Polar metabolites across prepupal and pupal stages of the alfalfa leafcutting bee Megachile rotundata

Alfalfa leafcutting bees (Megachile rotundata) were kept cold as dormant prepupae, then warmed to 29 °C to resume development. Whole animals of both sexes were sampled as prepupae, as red-eye pupae, or as melanized pupae, the later stage in which the adult cuticle darkens. Polar metabolites were extracted and profiled by gas chromatography–mass spectrometry after methoximation and silylation.

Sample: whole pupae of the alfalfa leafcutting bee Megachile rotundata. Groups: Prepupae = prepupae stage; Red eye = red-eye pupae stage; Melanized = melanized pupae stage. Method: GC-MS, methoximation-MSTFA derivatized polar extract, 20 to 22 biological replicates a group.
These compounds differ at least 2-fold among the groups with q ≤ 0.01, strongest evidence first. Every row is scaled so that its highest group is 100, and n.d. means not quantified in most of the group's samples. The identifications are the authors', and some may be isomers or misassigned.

Serotonin: Prepupae = <1, Red eye = 1, Melanized = 100; 3'-AMP: Prepupae = 100, Red eye = 56, Melanized = <1; beta-Alanine: Prepupae = 7, Red eye = 29, Melanized = 100; 1-Methylgalactose: Prepupae = 5, Red eye = 100, Melanized = 57; Hexaric acid: Prepupae = 12, Red eye = 19, Melanized = 100; DOPA: Prepupae = 12, Red eye = 25, Melanized = 100; N-Acetylserotonin: Prepupae = 15, Red eye = 82, Melanized = 100; 3-Hydroxy-3-methylglutaric acid: Prepupae = 15, Red eye = 31, Melanized = 100.
N-Acetylgalactosamine: Prepupae = 4, Red eye = 6, Melanized = 100; Xylonic acid: Prepupae = 9, Red eye = 16, Melanized = 100; Galactinol: Prepupae = 5, Red eye = 100, Melanized = 46; GABA: Prepupae = 14, Red eye = 25, Melanized = 100; Sucrose: Prepupae = 5, Red eye = 30, Melanized = 100; Inositol: Prepupae = 13, Red eye = 78, Melanized = 100; Iminodiacetic acid: Prepupae = 19, Red eye = 32, Melanized = 100; 1-Methylhistidine: Prepupae = 25, Red eye = 68, Melanized = 100.
UDP: Prepupae = 8, Red eye = 100, Melanized = 49; Hexose 6-phosphate: Prepupae = 15, Red eye = 46, Melanized = 100; Cystine: Prepupae = 62, Red eye = 100, Melanized = 8; Fructose 6-phosphate: Prepupae = 21, Red eye = 56, Melanized = 100; Tyrosine: Prepupae = 26, Red eye = 47, Melanized = 100; Melibiose: Prepupae = 15, Red eye = 100, Melanized = 67; Deoxyinosine: Prepupae = 14, Red eye = 100, Melanized = 32; Guanosine: Prepupae = 17, Red eye = 100, Melanized = 87.
Gly-Gly: Prepupae = 32, Red eye = 100, Melanized = 40; Isoleucine: Prepupae = 26, Red eye = 34, Melanized = 100; Phenylalanine: Prepupae = 38, Red eye = 41, Melanized = 100; Methionine sulfoxide: Prepupae = 22, Red eye = 26, Melanized = 100; MG 18:1: Prepupae = 24, Red eye = 34, Melanized = 100; Gluconolactone: Prepupae = 21, Red eye = 46, Melanized = 100; Hydroxyproline: Prepupae = 100, Red eye = 53, Melanized = 18; Putrescine: Prepupae = 7, Red eye = 33, Melanized = 100.
Ribitol: Prepupae = 89, Red eye = 100, Melanized = 21; Histamine: Prepupae = 10, Red eye = 40, Melanized = 100; Glucose 6-phosphate: Prepupae = 51, Red eye = 100, Melanized = 36; Homocysteine: Prepupae = 21, Red eye = 44, Melanized = 100; Iditol: Prepupae = 17, Red eye = 24, Melanized = 100; 3-Aminoisobutyric acid: Prepupae = 21, Red eye = 51, Melanized = 100; Dopamine: Prepupae = 23, Red eye = 38, Melanized = 100; 3-Methylglutaric acid: Prepupae = 37, Red eye = 39, Melanized = 100.
Quinic acid: Prepupae = 28, Red eye = 49, Melanized = 100; Xanthine: Prepupae = 66, Red eye = 100, Melanized = 33; Melezitose: Prepupae = 100, Red eye = 61, Melanized = 29; N-Acetylhexosamine: Prepupae = 25, Red eye = 61, Melanized = 100; Histidine: Prepupae = 49, Red eye = 100, Melanized = 51; 1-Methylhistamine: Prepupae = 26, Red eye = 39, Melanized = 100; Isomaltose: Prepupae = 22, Red eye = 100, Melanized = 83; Glucosaminic acid: Prepupae = 29, Red eye = 100, Melanized = 40.
Tyramine: Prepupae = 28, Red eye = 72, Melanized = 100; Sarcosine: Prepupae = 55, Red eye = 100, Melanized = 25; Lactitol: Prepupae = 25, Red eye = 32, Melanized = 100; Panose: Prepupae = 30, Red eye = 100, Melanized = 87; Allose: Prepupae = 39, Red eye = 100, Melanized = 49; 1-Aminocyclopropane-1-carboxylic acid: Prepupae = 47, Red eye = 45, Melanized = 100; Hypotaurine: Prepupae = 37, Red eye = 100, Melanized = 36.

Melanized pupae show the highest levels of DOPA, tyrosine and beta-alanine, which are precursors of the catecholamine-based pigments and sclerotizing agents that darken and harden insect cuticle. Serotonin and N-acetylserotonin also peak at this stage, while 3'-AMP is highest in prepupae. Identifications rest on spectral library matches and are tentative.